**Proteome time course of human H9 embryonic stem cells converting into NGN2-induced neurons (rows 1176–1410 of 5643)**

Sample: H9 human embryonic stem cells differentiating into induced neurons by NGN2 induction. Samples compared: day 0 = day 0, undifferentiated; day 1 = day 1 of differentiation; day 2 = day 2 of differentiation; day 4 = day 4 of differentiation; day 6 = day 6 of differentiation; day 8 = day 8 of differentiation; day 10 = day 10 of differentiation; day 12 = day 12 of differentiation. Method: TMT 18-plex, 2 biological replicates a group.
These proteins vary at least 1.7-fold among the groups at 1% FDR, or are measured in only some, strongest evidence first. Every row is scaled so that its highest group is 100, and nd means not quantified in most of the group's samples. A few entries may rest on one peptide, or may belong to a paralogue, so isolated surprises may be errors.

gene,protein id,protein,day 0,day 1,day 2,day 4,day 6,day 8,day 10,day 12
ERAL1,O75616,"GTPase Era, mitochondrial",100,79,70,52,40,32,27,23
FYN,P06241,Tyrosine-protein kinase Fyn,20,36,37,57,63,80,88,100
TECPR1,Q7Z6L1,Tectonin beta-propeller repeat-containing protein 1,23,45,78,82,70,100,93,93
TCEAL1,Q15170,Transcription elongation factor A protein-like 1,14,19,25,46,52,85,90,100
NPR1,P16066,Atrial natriuretic peptide receptor 1,16,23,45,52,65,80,87,100
CHDH,Q8NE62,"Choline dehydrogenase, mitochondrial",100,92,93,64,38,34,22,20
ST6GAL1,P15907,"Beta-galactoside alpha-2,6-sialyltransferase 1",100,32,22,18,18,15,18,16
PHF21B,Q96EK2,PHD finger protein 21B,18,20,25,52,77,100,92,89
MAPK6,Q16659,Mitogen-activated protein kinase 6,100,17,19,14,14,18,18,18
ANKRD13A,Q8IZ07,Ankyrin repeat domain-containing protein 13A,23,36,52,63,65,79,92,100
WDR43,Q15061,WD repeat-containing protein 43,100,55,36,31,23,18,17,18
FGD3,Q5JSP0,"FYVE, RhoGEF and PH domain-containing protein 3",25,21,41,34,63,94,100,81
WLS,Q5T9L3,Protein wntless homolog,20,38,49,76,100,85,86,87
STARD4,Q96DR4,StAR-related lipid transfer protein 4,64,100,72,23,23,28,23,19
ABCF1,Q8NE71,ATP-binding cassette sub-family F member 1,100,39,25,26,31,18,17,18
INPP4B,O15327,Inositol polyphosphate 4-phosphatase type II,18,20,24,99,100,63,51,39
MAP1B,P46821,Microtubule-associated protein 1B,22,13,17,30,62,35,53,100
MTRR,Q9UBK8,Methionine synthase reductase,100,74,59,35,27,34,28,22
CDH2,P19022,Cadherin-2,25,23,45,74,84,83,94,100
DCXR,Q7Z4W1,L-xylulose reductase,23,31,44,72,77,92,97,100
ULBP3,Q9BZM4,UL16-binding protein 3,14,28,37,48,86,79,72,100
CTSC,P53634,Dipeptidyl peptidase 1,83,100,58,39,29,21,19,16
ENC1,O14682,Ectoderm-neural cortex protein 1,21,25,31,22,47,66,80,100
SNAP91,O60641,Clathrin coat assembly protein AP180,21,35,40,40,44,53,73,100
TBC1D24,Q9ULP9,TBC1 domain family member 24,24,32,42,44,56,74,85,100
FAM110A,Q9BQ89,Protein FAM110A,15,22,34,54,78,82,92,100
HSPB1,P04792,Heat shock protein beta-1,100,97,57,28,25,38,27,24
DHX33,Q9H6R0,ATP-dependent RNA helicase DHX33,100,56,37,39,31,26,22,25
GLUL,P15104,Glutamine synthetase,35,22,24,52,56,100,69,76
NEXN,Q0ZGT2,Nexilin,20,43,68,100,83,57,36,30
RIPOR3,Q96MK2,RIPOR family member 3,15,15,15,17,21,41,73,100
DDX28,Q9NUL7,Probable ATP-dependent RNA helicase DDX28,100,71,61,53,40,29,27,23
HPCAL4,Q9UM19,Hippocalcin-like protein 4,23,100,89,66,47,18,15,22
NAV2,Q8IVL1,Neuron navigator 2,40,31,28,23,42,56,80,100
RIMS2,Q9UQ26,Regulating synaptic membrane exocytosis protein 2,69,45,21,23,47,55,73,100
MAPK8IP1,Q9UQF2,C-Jun-amino-terminal kinase-interacting protein 1,24,19,18,23,44,73,83,100
CDC7,O00311,Cell division cycle 7-related protein kinase,100,63,52,34,35,22,21,19
KATNAL1,Q9BW62,Katanin p60 ATPase-containing subunit A-like 1,23,30,46,55,67,85,96,100
NIN,Q8N4C6,Ninein,21,51,95,100,100,55,45,33
APMAP,Q9HDC9,Adipocyte plasma membrane-associated protein,18,24,41,54,66,100,83,85
ARHGAP19,Q14CB8,Rho GTPase-activating protein 19,100,49,45,33,40,20,20,21
RCN1,Q15293,Reticulocalbin-1,20,38,62,66,70,89,100,86
SHISA2,Q6UWI4,Protein shisa-2 homolog,45,19,31,47,52,45,66,100
TUBB4A,P04350,Tubulin beta-4A chain,14,26,24,16,25,49,81,100
PCSK9,Q8NBP7,Proprotein convertase subtilisin/kexin type 9,100,35,17,10,9,12,12,11
BAG1,Q99933,BAG family molecular chaperone regulator 1,21,30,35,63,76,72,79,100
RIMS1,Q86UR5,Regulating synaptic membrane exocytosis protein 1,15,12,16,37,46,78,93,100
SLC25A52,Q3SY17,Mitochondrial nicotinamide adenine dinucleotide transporter SLC25A52,20,31,47,68,88,79,89,100
PEX5L,Q8IYB4,PEX5-related protein,40,41,23,23,45,100,100,88
SYTL4,Q96C24,Synaptotagmin-like protein 4,16,77,100,40,34,26,27,32
CACNA1H,O95180,Voltage-dependent T-type calcium channel subunit alpha-1H,18,23,31,31,38,57,78,100
H1-10,Q92522,Histone H1.10,19,24,49,75,100,62,75,83
IDH2,P48735,"Isocitrate dehydrogenase [NADP], mitochondrial",23,31,60,85,100,98,96,96
NPAT,Q14207,Protein NPAT,100,62,42,32,32,20,21,22
XKR6,Q5GH73,XK-related protein 6,20,30,53,56,56,63,87,100
TPX2,Q9ULW0,Targeting protein for Xklp2,100,70,46,29,29,28,26,25
ACHE,P22303,Acetylcholinesterase,20,24,29,49,56,79,83,100
RRAS2,P62070,Ras-related protein R-Ras2,100,90,61,47,32,32,25,22
AMMECR1,Q9Y4X0,Nuclear protein AMMECR1,100,75,51,41,31,26,20,15
TPBG,Q13641,Trophoblast glycoprotein,100,85,60,41,45,26,21,18
NAT10,Q9H0A0,RNA cytidine acetyltransferase,100,40,26,26,24,15,17,21
PCYOX1L,Q8NBM8,Prenylcysteine oxidase 1-like,25,37,52,60,84,94,100,99
NOL11,Q9H8H0,Nucleolar protein 11,100,59,39,35,27,23,22,22
FAM111A,Q96PZ2,Serine protease FAM111A,100,55,31,26,27,20,22,23
WDHD1,O75717,WD repeat and HMG-box DNA-binding protein 1,100,83,79,57,49,32,29,25
FAM171A2,A8MVW0,Protein FAM171A2,20,39,56,68,84,70,70,100
PLS3,P13797,Plastin-3,100,99,52,42,33,34,30,24
KANK1,Q14678,KN motif and ankyrin repeat domain-containing protein 1,100,63,57,38,35,28,24,27
GNL3L,Q9NVN8,Guanine nucleotide-binding protein-like 3-like protein,100,60,43,42,37,24,24,26
LASP1,Q14847,LIM and SH3 domain protein 1,100,56,33,27,23,24,27,27
ROPN1L,Q96C74,Ropporin-1-like protein,29,45,100,40,29,27,27,16
UBE3B,Q7Z3V4,Ubiquitin-protein ligase E3B,25,35,71,83,91,87,90,100
UTP15,Q8TED0,U3 small nucleolar RNA-associated protein 15 homolog,100,49,32,29,23,21,19,20
RIMS3,Q9UJD0,Regulating synaptic membrane exocytosis protein 3,29,21,23,16,37,56,86,100
CPT1A,P50416,"Carnitine O-palmitoyltransferase 1, liver isoform",100,88,44,28,24,24,21,22
ZNF100,Q8IYN0,Zinc finger protein 100,57,100,53,36,34,29,24,26
TES,Q9UGI8,Testin,84,100,73,44,29,25,24,23
CERCAM,Q5T4B2,Inactive glycosyltransferase 25 family member 3,21,57,100,55,46,37,40,41
MECOM,Q03112,Histone-lysine N-methyltransferase MECOM,13,20,40,100,85,65,67,55
DCAF13,Q9NV06,DDB1- and CUL4-associated factor 13,100,75,50,47,39,26,19,28
LYRM9,A8MSI8,LYR motif-containing protein 9,25,31,45,100,95,95,98,87
MASTL,Q96GX5,Serine/threonine-protein kinase greatwall,100,100,79,38,36,26,31,26
SGO2,Q562F6,Shugoshin 2,100,90,65,36,39,26,24,22
PLEKHG1,Q9ULL1,Pleckstrin homology domain-containing family G member 1,25,15,25,55,58,79,99,100
ANK1,P16157,Ankyrin-1,100,68,33,24,31,50,69,89
EFR3B,Q9Y2G0,Protein EFR3 homolog B,21,24,48,64,87,99,96,100
PURG,Q9UJV8,Purine-rich element-binding protein gamma,21,25,29,42,59,70,86,100
KCNN3,Q9UGI6,Small conductance calcium-activated potassium channel protein 3,13,85,100,60,44,44,52,44
LPGAT1,Q92604,Acyl-CoA:lysophosphatidylglycerol acyltransferase 1,23,47,68,62,75,94,100,100
ZFHX2,Q9C0A1,Zinc finger homeobox protein 2,100,54,43,34,34,38,29,24
PTPRK,Q15262,Receptor-type tyrosine-protein phosphatase kappa,100,75,84,90,50,31,26,25
TTC28,Q96AY4,Tetratricopeptide repeat protein 28,26,29,39,59,79,93,95,100
CYB5R1,Q9UHQ9,NADH-cytochrome b5 reductase 1,20,30,39,51,60,75,92,100
PPP1R13B,Q96KQ4,Apoptosis-stimulating of p53 protein 1,27,95,100,54,45,19,11,30
IRF2BP2,Q7Z5L9,Interferon regulatory factor 2-binding protein 2,32,24,28,63,82,96,100,96
SUN2,Q9UH99,SUN domain-containing protein 2,23,39,80,100,100,74,82,88
HOMER2,Q9NSB8,Homer protein homolog 2,50,100,77,30,21,30,29,30
STK39,Q9UEW8,STE20/SPS1-related proline-alanine-rich protein kinase,17,25,26,28,30,78,93,100
SPARC,P09486,SPARC,22,61,57,53,53,97,100,84
SLC25A39,Q9BZJ4,Mitochondrial glutathione transporter SLC25A39,41,100,71,20,20,24,21,16
RBM19,Q9Y4C8,Probable RNA-binding protein 19,100,32,26,22,20,21,22,21
CD81,P60033,CD81 antigen,23,38,67,70,62,72,88,100
KIF11,P52732,Kinesin-like protein KIF11,96,100,75,41,44,28,31,26
SOS2,Q07890,Son of sevenless homolog 2,21,31,38,56,72,81,86,100
ANO9,A1A5B4,Anoctamin-9,31,53,100,47,23,15,15,18
CACNA2D1,P54289,Voltage-dependent calcium channel subunit alpha-2/delta-1,26,32,37,91,100,99,83,91
ST3GAL6,Q9Y274,"Type 2 lactosamine alpha-2,3-sialyltransferase",25,69,100,53,39,27,22,18
TRIM25,Q14258,E3 ubiquitin/ISG15 ligase TRIM25,100,50,44,29,23,32,31,18
MSI1,O43347,RNA-binding protein Musashi homolog 1,24,41,59,61,76,100,85,76
ZKSCAN1,P17029,Zinc finger protein with KRAB and SCAN domains 1,19,19,22,45,62,99,97,100
PNP,P00491,Purine nucleoside phosphorylase,100,77,58,41,32,28,27,26
SULF1,Q8IWU6,Extracellular sulfatase Sulf-1,17,86,62,100,82,50,57,66
RAD54L,Q92698,DNA repair and recombination protein RAD54-like,100,59,47,28,29,17,19,24
EFNB2,P52799,Ephrin-B2,21,37,60,69,76,62,82,100
DAPK2,Q9UIK4,Death-associated protein kinase 2,21,50,67,89,100,90,80,71
DNA2,P51530,DNA replication ATP-dependent helicase/nuclease DNA2,93,100,57,34,33,27,27,27
ITPRID2,P28290,Protein ITPRID2,24,40,54,85,94,100,93,83
L3HYPDH,Q96EM0,Trans-3-hydroxy-L-proline dehydratase,100,87,75,60,49,39,28,23
TGIF2,Q9GZN2,Homeobox protein TGIF2,42,100,66,61,74,22,12,30
FAM20C,Q8IXL6,Extracellular serine/threonine protein kinase FAM20C,39,31,28,20,35,83,100,56
EPHA2,P29317,Ephrin type-A receptor 2,100,53,33,34,25,24,26,25
BRMS1,Q9HCU9,Breast cancer metastasis-suppressor 1,100,64,49,32,34,27,24,22
RABEP1,Q15276,Rab GTPase-binding effector protein 1,26,32,40,54,67,80,91,100
SMTN,P53814,Smoothelin,78,100,84,32,33,27,24,19
CLCN4,P51793,H(+)/Cl(-) exchange transporter 4,24,50,59,49,50,63,82,100
NT5DC1,Q5TFE4,5'-nucleotidase domain-containing protein 1,97,97,100,70,52,42,32,26
FBXL6,Q8N531,F-box/LRR-repeat protein 6,100,76,70,39,30,36,32,23
EIF2AK2,P19525,"Interferon-induced, double-stranded RNA-activated protein kinase",100,31,22,15,13,41,49,15
OXR1,Q8N573,Oxidation resistance protein 1,25,43,69,91,100,91,95,74
MECP2,P51608,Methyl-CpG-binding protein 2,25,24,24,33,41,72,85,100
POTEI,P0CG38,POTE ankyrin domain family member I,21,42,49,50,58,76,96,100
SPRY1,O43609,Protein sprouty homolog 1,33,23,22,95,100,90,80,82
TMOD1,P28289,Tropomodulin-1,32,50,100,51,36,28,26,21
PLEKHG4,Q58EX7,Puratrophin-1,80,97,85,100,50,41,28,21
KIF5A,Q12840,Kinesin heavy chain isoform 5A,34,27,27,29,44,77,92,100
RILPL1,Q5EBL4,RILP-like protein 1,28,26,39,59,84,100,95,90
TRDMT1,O14717,tRNA (cytosine(38)-C(5))-methyltransferase,100,80,61,44,36,33,27,24
SH3BGRL3,Q9H299,SH3 domain-binding glutamic acid-rich-like protein 3,20,28,55,70,61,85,98,100
LRRC20,Q8TCA0,Leucine-rich repeat-containing protein 20,39,26,30,39,69,79,92,100
STX2,P32856,Syntaxin-2,16,20,31,39,58,55,68,100
OCIAD2,Q56VL3,OCIA domain-containing protein 2,56,100,74,38,18,28,24,19
CLGN,O14967,Calmegin,21,31,55,55,80,73,71,100
LSG1,Q9H089,Large subunit GTPase 1 homolog,100,60,52,43,38,23,20,27
PHPT1,Q9NRX4,14 kDa phosphohistidine phosphatase,25,23,32,69,76,79,100,98
MOB3A,Q96BX8,MOB kinase activator 3A,19,28,42,55,68,89,87,100
NOC2L,Q9Y3T9,Nucleolar complex protein 2 homolog,100,55,41,35,29,23,23,25
JMJD1C,Q15652,Probable JmjC domain-containing histone demethylation protein 2C,100,74,43,33,31,28,28,24
PRDX5,P30044,"Peroxiredoxin-5, mitochondrial",26,28,38,48,54,68,87,100
EPB41L5,Q9HCM4,Band 4.1-like protein 5,23,57,100,100,83,61,67,73
CRABP2,P29373,Cellular retinoic acid-binding protein 2,100,90,74,64,37,24,23,22
ACACA,Q13085,Acetyl-CoA carboxylase 1,100,60,48,27,26,32,32,29
FBXO41,Q8TF61,F-box only protein 41,22,29,30,31,43,68,87,100
SSH1,Q8WYL5,Protein phosphatase Slingshot homolog 1,26,31,42,61,75,89,96,100
SPOUT1,Q5T280,28S rRNA (uridine-N(3))-methyltransferase,100,48,40,30,30,21,20,22
NOP16,Q9Y3C1,Nucleolar protein 16,100,80,59,60,44,31,26,29
TUB,P50607,Tubby protein homolog,100,78,77,65,45,18,22,14
LHFPL2,Q6ZUX7,LHFPL tetraspan subfamily member 2 protein,100,46,42,33,23,21,19,17
ARPC1B,O15143,Actin-related protein 2/3 complex subunit 1B,100,86,67,46,36,34,29,23
FADS3,Q9Y5Q0,Fatty acid desaturase 3,100,54,38,19,14,14,14,11
POMT2,Q9UKY4,Protein O-mannosyl-transferase 2,23,33,56,77,91,98,99,100
CDK5,Q00535,Cyclin-dependent kinase 5,33,25,42,46,56,75,99,100
XPA,P23025,DNA repair protein complementing XP-A cells,24,35,70,99,100,66,89,83
ABCC9,O60706,ATP-binding cassette sub-family C member 9,nd,nd,nd,12,43,76,97,100
PDCD11,Q14690,Protein RRP5 homolog,100,50,36,37,29,22,22,25
ITM2B,Q9Y287,Integral membrane protein 2B,44,100,39,24,22,19,20,24
MBD2,Q9UBB5,Methyl-CpG-binding domain protein 2,24,24,35,59,73,89,96,100
SH2D4A,Q9H788,SH2 domain-containing protein 4A,100,96,93,66,43,29,24,20
SULF2,Q8IWU5,Extracellular sulfatase Sulf-2,17,17,32,100,83,55,58,92
DCP2,Q8IU60,m7GpppN-mRNA hydrolase,100,72,72,56,46,22,24,33
UBE2C,O00762,Ubiquitin-conjugating enzyme E2 C,100,64,50,24,32,24,26,22
RPUSD3,Q6P087,Mitochondrial mRNA pseudouridine synthase RPUSD3,100,59,68,51,36,28,25,25
ZNF106,Q9H2Y7,Zinc finger protein 106,100,73,58,41,33,22,23,28
SQLE,Q14534,Squalene monooxygenase,100,92,62,25,29,43,36,39
STX12,Q86Y82,Syntaxin-12,20,29,39,48,56,73,94,100
OTULINL,Q9NUU6,Inactive ubiquitin thioesterase OTULINL,19,80,100,61,52,29,27,32
DPP7,Q9UHL4,Dipeptidyl peptidase 2,13,19,15,18,26,46,64,100
GPRC5B,Q9NZH0,G-protein coupled receptor family C group 5 member B,100,97,60,27,29,28,24,22
MRTFB,Q9ULH7,Myocardin-related transcription factor B,19,35,50,65,87,66,65,100
HMGB2,P26583,High mobility group protein B2,23,32,41,72,77,79,87,100
TYRO3,Q06418,Tyrosine-protein kinase receptor TYRO3,100,57,44,36,25,31,20,19
ICE2,Q659A1,Little elongation complex subunit 2,100,69,58,52,45,33,30,26
PHLDB2,Q86SQ0,Pleckstrin homology-like domain family B member 2,56,91,100,79,84,46,37,26
NAV1,Q8NEY1,Neuron navigator 1,35,30,32,26,41,60,79,100
PRXL2A,Q9BRX8,Peroxiredoxin-like 2A,24,27,52,52,66,84,100,96
TNIP2,Q8NFZ5,TNFAIP3-interacting protein 2,85,100,80,42,33,29,22,23
EOGT,Q5NDL2,EGF domain-specific O-linked N-acetylglucosamine transferase,100,90,77,55,46,39,32,25
PSAT1,Q9Y617,Phosphoserine aminotransferase,88,100,75,34,26,27,24,25
ZFTRAF1,P0DTL6,Zinc finger TRAF-type-containing protein 1,27,27,33,69,84,89,95,100
NAXD,Q8IW45,ATP-dependent (S)-NAD(P)H-hydrate dehydratase,25,32,48,66,71,90,100,99
LNPEP,Q9UIQ6,Leucyl-cystinyl aminopeptidase,26,41,55,86,92,86,90,100
TRUB2,O95900,"Pseudouridylate synthase TRUB2, mitochondrial",100,74,60,43,34,28,25,23
FARP2,O94887,"FERM, ARHGEF and pleckstrin domain-containing protein 2",25,70,100,89,79,72,67,61
PSD3,Q9NYI0,PH and SEC7 domain-containing protein 3,23,41,58,66,87,82,85,100
MTERF3,Q96E29,"Transcription termination factor 3, mitochondrial",93,100,88,67,48,34,29,25
CARNMT1,Q8N4J0,Carnosine N-methyltransferase,100,75,75,73,53,27,25,25
LAMB2,P55268,Laminin subunit beta-2,100,56,31,54,33,38,37,25
NOVA1,P51513,RNA-binding protein Nova-1,20,21,23,45,78,100,96,77
MYH1,P12882,Myosin-1,15,72,34,28,24,100,73,55
RBL2,Q08999,Retinoblastoma-like protein 2,22,29,44,94,76,90,86,100
ANKS1B,Q7Z6G8,Ankyrin repeat and sterile alpha motif domain-containing protein 1B,16,15,14,17,28,52,79,100
NHSL1,Q5SYE7,NHS-like protein 1,88,100,92,49,45,35,29,23
TTC7B,Q86TV6,Tetratricopeptide repeat protein 7B,26,62,88,96,95,96,92,100
AKR1B1,P15121,Aldo-keto reductase family 1 member B1,23,50,100,72,56,52,52,51
LIG4,P49917,DNA ligase 4,21,57,63,65,80,60,62,100
LYAR,Q9NX58,Cell growth-regulating nucleolar protein,100,40,24,21,22,15,17,18
RIT1,Q92963,GTP-binding protein Rit1,100,23,31,54,65,46,59,67
C1GALT1C1,Q96EU7,C1GALT1-specific chaperone 1,98,100,69,45,36,23,21,23
NOS1AP,O75052,Carboxyl-terminal PDZ ligand of neuronal nitric oxide synthase protein,100,53,40,23,22,24,18,15
GPSM1,Q86YR5,G-protein-signaling modulator 1,30,26,39,50,71,100,97,92
NDC1,Q9BTX1,Nucleoporin NDC1,100,72,65,48,44,30,27,25
PTPN13,Q12923,Tyrosine-protein phosphatase non-receptor type 13,100,40,24,25,28,36,36,47
REM2,Q8IYK8,GTP-binding protein REM 2,37,18,20,11,28,55,72,100
KRAS,P01116,GTPase KRas,100,52,57,60,73,22,24,50
NRIP1,P48552,Nuclear receptor-interacting protein 1,19,29,36,100,73,45,45,46
RRP7A,Q9Y3A4,Ribosomal RNA-processing protein 7 homolog A,100,48,36,32,27,23,22,24
GLI2,P10070,Zinc finger protein GLI2,100,89,83,56,40,24,19,21
NIBAN2,Q96TA1,Protein Niban 2,100,66,49,30,26,32,33,35
TPD52L1,Q16890,Tumor protein D53,55,78,72,100,49,40,31,18
NAT2,P11245,Arylamine N-acetyltransferase 2,100,39,23,13,7,22,30,15
INPP5F,Q9Y2H2,Phosphatidylinositide phosphatase SAC2,25,42,50,41,52,66,81,100
DHCR24,Q15392,Delta(24)-sterol reductase,84,86,100,38,25,29,26,24
MYCN,P04198,N-myc proto-oncogene protein,100,44,28,19,24,28,30,30
DPYSL3,Q14195,Dihydropyrimidinase-related protein 3,100,73,41,27,29,68,90,97
PDE8A,O60658,"High affinity cAMP-specific and IBMX-insensitive 3',5'-cyclic phosphodiesterase 8A",20,29,62,100,87,71,64,61
CCDC102A,Q96A19,Coiled-coil domain-containing protein 102A,55,82,100,94,86,60,38,27
PC,P11498,"Pyruvate carboxylase, mitochondrial",23,40,91,100,95,96,94,72
CPS1,P31327,"Carbamoyl-phosphate synthase [ammonia], mitochondrial",28,31,51,69,88,100,98,90
EIF2D,P41214,Eukaryotic translation initiation factor 2D,100,80,60,51,40,27,27,25
TNS3,Q68CZ2,Tensin-3,100,77,61,36,29,23,21,27
PEX19,P40855,Peroxisomal biogenesis factor 19,17,31,25,26,44,99,100,82
CLIP2,Q9UDT6,CAP-Gly domain-containing linker protein 2,38,27,32,42,56,73,89,100
TTLL7,Q6ZT98,Tubulin polyglutamylase TTLL7,19,78,100,60,68,50,50,71
CENPF,P49454,Centromere protein F,100,65,51,34,40,29,29,27
PALM3,A6NDB9,Paralemmin-3,100,84,50,30,22,30,36,51
TTBK1,Q5TCY1,Tau-tubulin kinase 1,24,22,25,21,32,58,82,100